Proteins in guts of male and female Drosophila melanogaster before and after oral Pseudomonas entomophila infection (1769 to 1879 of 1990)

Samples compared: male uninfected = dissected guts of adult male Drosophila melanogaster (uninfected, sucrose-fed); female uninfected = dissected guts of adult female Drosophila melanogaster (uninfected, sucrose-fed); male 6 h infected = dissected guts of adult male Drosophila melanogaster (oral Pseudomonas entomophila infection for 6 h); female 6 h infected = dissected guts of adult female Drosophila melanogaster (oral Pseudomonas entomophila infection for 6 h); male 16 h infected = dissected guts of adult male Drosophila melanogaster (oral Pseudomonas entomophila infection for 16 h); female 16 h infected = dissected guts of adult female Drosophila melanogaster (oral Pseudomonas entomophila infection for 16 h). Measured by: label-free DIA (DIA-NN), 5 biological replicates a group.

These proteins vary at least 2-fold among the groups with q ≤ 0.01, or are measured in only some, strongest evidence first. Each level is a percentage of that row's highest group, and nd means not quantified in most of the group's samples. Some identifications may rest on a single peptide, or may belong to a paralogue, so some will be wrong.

| gene | accession | protein | organism | male uninfected | female uninfected | male 6 h infected | female 6 h infected | male 16 h infected | female 16 h infected |
| --- | --- | --- | --- | --- | --- | --- | --- | --- | --- |
| Dmel\CG7255 | Q2PDY3 | Uncharacterized protein, isoform F | Drosophila melanogaster | 73 | 59 | 83 | 81 | 100 | 49 |
| rplV | Q1IFW1 | Large ribosomal subunit protein uL22 | Pseudomonas entomophila | nd | nd | 59 | 100 | 60 | 66 |
| PIG-O | A1ZB84 | GPI ethanolamine phosphate transferase 3 | Drosophila melanogaster | 54 | 100 | 43 | 59 | 51 | 53 |
| CG30010 | Q8MKL1 | UPF0598 protein CG30010 | Drosophila melanogaster | nd | nd | 76 | 47 | 100 | 73 |
| Rb97D | Q02926 | Ribonucleoprotein RB97D | Drosophila melanogaster | 94 | 100 | 64 | 58 | 58 | 49 |
| gro | P16371 | Protein groucho | Drosophila melanogaster | 58 | nd | 100 | 47 | 98 | 86 |
| BcDNA:RE40923 | Q8I0T1 | RE40923p | Drosophila melanogaster | 71 | 100 | 47 | 85 | 53 | 47 |
| Phm | O01404 | Peptidylglycine alpha-hydroxylating monooxygenase | Drosophila melanogaster | 100 | 55 | 62 | 47 | 68 | 48 |
| Srp54 | Q9VL71 | LD29830p | Drosophila melanogaster | 64 | 48 | 98 | 58 | 100 | 94 |
| l(2)34Fc | Q9V3Y3 | Defense protein l(2)34Fc | Drosophila melanogaster | 78 | 76 | 46 | 100 | nd | 44 |
| Trmt10A | Q9VR56 | tRNA (guanine(9)-N(1))-methyltransferase Trmt10A | Drosophila melanogaster | 68 | 100 | 48 | 63 | 51 | 68 |
| Cnep1r2 | Q8T0B1 | Nuclear envelope phosphatase-regulatory subunit 1 homolog | Drosophila melanogaster | 51 | 100 | nd | 61 | nd | 44 |
| Dmel\CG9578 | Q9W5W6 | TIP41-like protein | Drosophila melanogaster | nd | 56 | 70 | 41 | 100 | 70 |
| CG9630 | Q9VHU1 | Probable ATP-dependent RNA helicase DDX55 homolog | Drosophila melanogaster | nd | 85 | 38 | 72 | nd | 100 |
| Dmel\CG12963 | A0A0B4K878 | Uncharacterized protein, isoform G | Drosophila melanogaster | 100 | 47 | 54 | 61 | nd | nd |
| Ndc1 | Q9VCG4 | Nucleoporin Ndc1 | Drosophila melanogaster | 50 | 66 | 96 | 61 | 100 | 97 |
| CG1657 | Q9VZ08 | Receptor-mediated endocytosis protein 6 homolog | Drosophila melanogaster | 63 | 37 | 73 | 65 | 100 | 63 |
| Dmel\CG10139 | Q7K5M2 | GH05836p | Drosophila melanogaster | 57 | 100 | 57 | 43 | 52 | 44 |
| lysS | Q1IDW1 | Lysine--tRNA ligase | Pseudomonas entomophila | nd | nd | 65 | 100 | 48 | 53 |
| anon-35Fc | Q9V3I6 | Transmembrane protein 147 | Drosophila melanogaster | 57 | 100 | 37 | 58 | nd | 53 |
| Tret1 | A1Z8N1 | Trehalose transporter 1 | Drosophila melanogaster | 100 | 75 | 90 | 53 | 81 | 46 |
| Btnd | Q9W430 | Biotinidase | Drosophila melanogaster | 40 | 100 | nd | 71 | nd | 76 |
| Etl1 | Q9VL72 | SWI/SNF-related matrix-associated actin-dependent regulator of chromatin subfamily A containing DEAD/H box 1 homolog | Drosophila melanogaster | 100 | 93 | nd | nd | 37 | nd |
| nero | Q9V9U4 | Deoxyhypusine hydroxylase | Drosophila melanogaster | 53 | 44 | 66 | 79 | 85 | 100 |
| CG8154 | M9PF57 | Uncharacterized protein, isoform M | Drosophila melanogaster | 53 | 100 | 44 | 66 | 60 | 71 |
| EbpIII | Q9W1C9 | Ejaculatory bulb-specific protein 3 | Drosophila melanogaster | 100 | 51 | 71 | 40 | 75 | 51 |
| bol | Q24207 | Protein boule | Drosophila melanogaster | 100 | nd | 65 | nd | 80 | 37 |
| Rich | Q9V3C5 | Guanine nucleotide exchange factor subunit Rich | Drosophila melanogaster | nd | nd | 50 | 100 | 32 | 55 |
| darP | Q1IEC3 | Dual-action ribosomal maturation protein DarP | Pseudomonas entomophila | nd | nd | 76 | 100 | 39 | 51 |
| TotX | Q8IN41 | Protein Turandot X | Drosophila melanogaster | 47 | nd | nd | nd | nd | 100 |
| rplW | Q1IFW4 | Large ribosomal subunit protein uL23 | Pseudomonas entomophila | nd | nd | 45 | 100 | 39 | 46 |
| Npc2h | Q9VA41 | GEO08227p1 | Drosophila melanogaster | 100 | 90 | 38 | 65 | 64 | 95 |
| rpsU | Q1IG32 | Small ribosomal subunit protein bS21 | Pseudomonas entomophila | nd | nd | 68 | 100 | 40 | 51 |
| mRpL18 | Q7JVK1 | Large ribosomal subunit protein uL18m | Drosophila melanogaster | 64 | 60 | 72 | 100 | 49 | 77 |
| RpS30 | Q9VDH8 | Ribosomal protein S30, isoform A | Drosophila melanogaster | 48 | 100 | 41 | 66 | 43 | 59 |
| MEP-1 | Q0E8J0 | MEP-1, isoform A | Drosophila melanogaster | 65 | 43 | 83 | 61 | 100 | 81 |
| rpsG | Q1IFX0 | Small ribosomal subunit protein uS7 | Pseudomonas entomophila | nd | nd | 78 | 100 | 69 | 83 |
| ND-MNLL | Q9W3N7 | NADH dehydrogenase [ubiquinone] 1 beta subcomplex subunit 1 | Drosophila melanogaster | 100 | 80 | nd | 57 | 51 | 48 |
| EMC5 | Q9VJ25 | Membrane magnesium transporter | Drosophila melanogaster | 76 | 100 | 52 | 83 | 47 | 70 |
| anon-WO0118547.264 | Q9VA92 | RH14937p | Drosophila melanogaster | 77 | 100 | 70 | 90 | 49 | 63 |
| Mov10 | A1ZAP7 | RNA helicase | Drosophila melanogaster | nd | 46 | nd | 100 | nd | 45 |
| Rab30 | Q9VM50 | Ras-related protein Rab-30 | Drosophila melanogaster | 83 | 100 | 58 | 95 | 50 | 61 |
| Dmel\CG12355 | A8JNT1 | Uncharacterized protein, isoform B | Drosophila melanogaster | 66 | 100 | 53 | 55 | 47 | 45 |
| CG32486 | Q9VZV5 | Zinc finger TRAF-type-containing protein 1 homolog | Drosophila melanogaster | 91 | 43 | 100 | 78 | 89 | 81 |
| Argk2 | Q9VST4 | Arginine kinase | Drosophila melanogaster | 75 | 40 | 55 | 77 | 100 | 62 |
| Agpat3 | D5AEK7 | 1-Acylglycerol-3-phosphate O-acyltransferase 3, isoform E | Drosophila melanogaster | 86 | 100 | 53 | 81 | 41 | 64 |
| Dmel\CG13893 | Q8SYC4 | RE68566p | Drosophila melanogaster | 69 | 74 | 63 | 100 | 48 | 64 |
| RpS12 | P80455 | Small ribosomal subunit protein eS12 | Drosophila melanogaster | 89 | 100 | 45 | 70 | 58 | 77 |
| Bem46 | O76462 | Bem46 | Drosophila melanogaster | 59 | 45 | 58 | 92 | 77 | 100 |
| Dmel\CG1943 | Q9VI56 | Microtubule-associated protein Jupiter | Drosophila melanogaster | 100 | 41 | 93 | 47 | 98 | nd |
| betaTub85D/betaTub56D | P61857 | Tubulin beta-2 chain | Drosophila melanogaster | 48 | 57 | 68 | 78 | 100 | 85 |
| Dtd | Q9VGP0 | D-aminoacyl-tRNA deacylase | Drosophila melanogaster | 72 | 100 | 57 | 49 | 63 | 55 |
| rpmE | Q1IGB6 | Large ribosomal subunit protein bL31 | Pseudomonas entomophila | nd | nd | 44 | 100 | 43 | 45 |
| BEST:LD29336 | Q9VX38 | CG8326-PA | Drosophila melanogaster | 47 | 100 | 56 | 49 | nd | 62 |
| mRpS25 | Q9VY28 | Small ribosomal subunit protein mS25 | Drosophila melanogaster | 81 | 47 | 79 | 100 | 72 | 79 |
| RpL39 | O16130 | Large ribosomal subunit protein eL39 | Drosophila melanogaster | 75 | 100 | 57 | 67 | 48 | 66 |
| Tango11 | Q961C9 | Transport and Golgi organization protein 11 | Drosophila melanogaster | 61 | 100 | 48 | 52 | 68 | 59 |
| CG4666 | Q9W440 | Protein THEM6 | Drosophila melanogaster | 100 | 73 | 78 | 65 | 63 | 44 |
| RhoGAP19D | X2JEI9 | Rho GTPase activating protein at 19D, isoform D | Drosophila melanogaster | 88 | 42 | 95 | 71 | 100 | 74 |
| CG6482 | Q9VGY2 | Peptide deformylase | Drosophila melanogaster | 44 | 100 | 64 | 51 | 68 | 72 |
| Dmel\CG16787 | Q9W1F2 | FI07217p | Drosophila melanogaster | 62 | 100 | 52 | 70 | 45 | 70 |
| csw | P29349 | Tyrosine-protein phosphatase corkscrew | Drosophila melanogaster | nd | nd | 75 | 54 | 100 | 44 |
| Naa30A | Q95RC0 | N-alpha-acetyltransferase 30A | Drosophila melanogaster | 44 | 80 | 77 | 71 | 77 | 100 |
| PhLP3 | Q9VGV8 | Phosducin-like protein 3 | Drosophila melanogaster | 63 | 78 | 49 | 71 | 62 | 100 |
| Dmel\CG9961 | Q9VQF4 | Phosphoglycerate kinase | Drosophila melanogaster | nd | nd | 48 | 100 | nd | 77 |
| Arl6IP1 | Q9VES1 | ADP-ribosylation factor-like protein 6-interacting protein 1 | Drosophila melanogaster | 48 | 100 | nd | nd | nd | nd |
| tsf | Q1I627 | Elongation factor Ts | Pseudomonas entomophila | nd | nd | 70 | 100 | 57 | 69 |
| cg9143 | Q6NQY9 | RNA helicase | Drosophila melanogaster | 69 | 67 | 45 | 84 | 66 | 100 |
| sel | Q7JXF7 | Protein seele | Drosophila melanogaster | 77 | 100 | 50 | 81 | 55 | 72 |
| rplT | Q1IC12 | Large ribosomal subunit protein bL20 | Pseudomonas entomophila | nd | nd | 48 | 100 | 49 | 64 |
| gammaSnap1 | Q9U6R9 | Gamma-soluble NSF attachment protein | Drosophila melanogaster | 46 | 66 | 86 | 80 | 96 | 100 |
| Mesh1 | Q9VAM9 | Guanosine-3',5'-bis(diphosphate) 3'-pyrophosphohydrolase MESH1 | Drosophila melanogaster | 51 | 57 | 80 | 48 | 100 | 89 |
| Inx3 | Q9VAS7 | Innexin inx3 | Drosophila melanogaster | 100 | nd | 67 | 53 | 65 | 48 |
| Dmel\CG7912 | Q9VAC2 | LP13633p | Drosophila melanogaster | nd | 100 | nd | 47 | nd | nd |
| Cisd | Q9VAM6 | CDGSH iron-sulfur domain protein | Drosophila melanogaster | 71 | 100 | 49 | 66 | 63 | 64 |
| spoon | Q7KVW1 | RE73736p | Drosophila melanogaster | 66 | 45 | 83 | 72 | 88 | 100 |
| rdog | Q961D3 | LD17001p | Drosophila melanogaster | 50 | 61 | 78 | 98 | 86 | 100 |
| groES | Q1I5E1 | Co-chaperonin GroES | Pseudomonas entomophila | nd | nd | 45 | 100 | 55 | 56 |
| Dmel\CG18662 | Q9VLG0 | Sex-regulated protein janus-B | Drosophila melanogaster | 100 | nd | 45 | nd | 55 | nd |
| rplQ | Q1IFU0 | Large ribosomal subunit protein bL17 | Pseudomonas entomophila | nd | nd | 43 | 100 | 47 | 66 |
| Dmel\CG13124 | Q9VL73 | LP20791p | Drosophila melanogaster | 45 | 100 | 56 | 98 | 86 | 83 |
| anon-21Cb | Q9VPM7 | IP13529p | Drosophila melanogaster | 88 | 100 | 85 | 47 | 83 | 44 |
| Sry-delta | P07664 | Serendipity locus protein delta | Drosophila melanogaster | 100 | 45 | 81 | 68 | 75 | 59 |
| ihfB | Q1ID97 | Integration host factor subunit beta | Pseudomonas entomophila | nd | nd | 53 | 100 | 46 | 64 |
| 24639695 | Q9W4J7 | Uncharacterized protein | Drosophila melanogaster | 57 | 72 | 76 | 42 | 100 | 49 |
| cni | P49858 | Protein cornichon | Drosophila melanogaster | 100 | 84 | 66 | 76 | 43 | 60 |
| rpmH | Q1I2H1 | Large ribosomal subunit protein bL34 | Pseudomonas entomophila | nd | nd | 70 | 100 | 43 | 57 |
| Nubp1 | Q9VJI9 | Cytosolic Fe-S cluster assembly factor Nubp1 homolog | Drosophila melanogaster | nd | nd | 64 | 50 | 100 | 80 |
| BcDNA:GH03108 | Q9W0X8 | DnaJ homolog subfamily C member 21 | Drosophila melanogaster | 75 | 45 | 77 | 82 | 70 | 100 |
| Cyt-b5-r | P19967 | Cytochrome b5-related protein | Drosophila melanogaster | 55 | 47 | 64 | 47 | 100 | 56 |
| CG6316 | Q8SZY9 | LD47413p | Drosophila melanogaster | 76 | 76 | 49 | 88 | 79 | 100 |
| Dmel\CG10465 | Q7JZ62 | RE57120p | Drosophila melanogaster | 100 | nd | 81 | 43 | 75 | 99 |
| rplX | Q1IFV5 | Large ribosomal subunit protein uL24 | Pseudomonas entomophila | nd | nd | 52 | 100 | 45 | 55 |
| Mpcp1 | Q0E8E8 | Phosphate carrier protein, mitochondrial | Drosophila melanogaster | 77 | 100 | 60 | 87 | 48 | 71 |
| KrT95D | Q9VCE7 | Krueppel target at 95D, isoform A | Drosophila melanogaster | 100 | nd | 80 | nd | 78 | 45 |
| anon-EST:Posey161 | Q9VHK7 | GEO07179p1 | Drosophila melanogaster | 75 | 100 | nd | 45 | 89 | 88 |
| Dmel\CG9536 | Q9VMD2 | LD47671p | Drosophila melanogaster | nd | 90 | 66 | 46 | 100 | 90 |
| CG3149 | Q9Y123 | Man(5)GlcNAc(2)-PP-dolichol translocation protein RFT1 | Drosophila melanogaster | 63 | 100 | 70 | 97 | 46 | 78 |
| MtnD | Q8I9B4 | Metallothionein-4 | Drosophila melanogaster | 42 | 100 | nd | nd | nd | nd |
| Dmel\CG42497 | E1JGR3 | GEO02620p1 | Drosophila melanogaster | 49 | nd | 92 | 78 | 91 | 100 |
| Roe1 | P48604 | GrpE protein homolog, mitochondrial | Drosophila melanogaster | 78 | 43 | 71 | 100 | 80 | 90 |
| Dmel\CG7298 | Q9VW90 | Chitin-binding type-2 domain-containing protein | Drosophila melanogaster | nd | 63 | nd | 66 | nd | 100 |
| mlt | Q7K549 | GH13040p | Drosophila melanogaster | 100 | 70 | 89 | 48 | 74 | 50 |
| Cyp4p2 | Q9V557 | Probable cytochrome P450 4p2 | Drosophila melanogaster | 67 | 100 | 64 | 64 | 51 | 48 |
| U4-U6-60K | Q9VVI0 | SD09427p | Drosophila melanogaster | 50 | nd | 89 | 67 | 100 | 91 |
| CtsL3 | Q9VNK6 | cathepsin L | Drosophila melanogaster | nd | nd | nd | 45 | nd | 100 |
| PheRS-m | O16129 | Probable phenylalanine--tRNA ligase, mitochondrial | Drosophila melanogaster | 60 | nd | 70 | 100 | 49 | 75 |
| Pgant5 | Q6WV17 | Polypeptide N-acetylgalactosaminyltransferase 5 | Drosophila melanogaster | 77 | 100 | 77 | 68 | 67 | 49 |
| EMC4 | Q9VNQ3 | ER membrane protein complex subunit 4 | Drosophila melanogaster | 76 | 84 | 54 | 100 | 49 | 69 |
| idc | Q9VDQ3 | Identity crisis | Drosophila melanogaster | 83 | 100 | 72 | 70 | 94 | 49 |
| salt | Q9V9U2 | FI19428p1 | Drosophila melanogaster | 80 | 100 | 57 | 80 | 46 | 47 |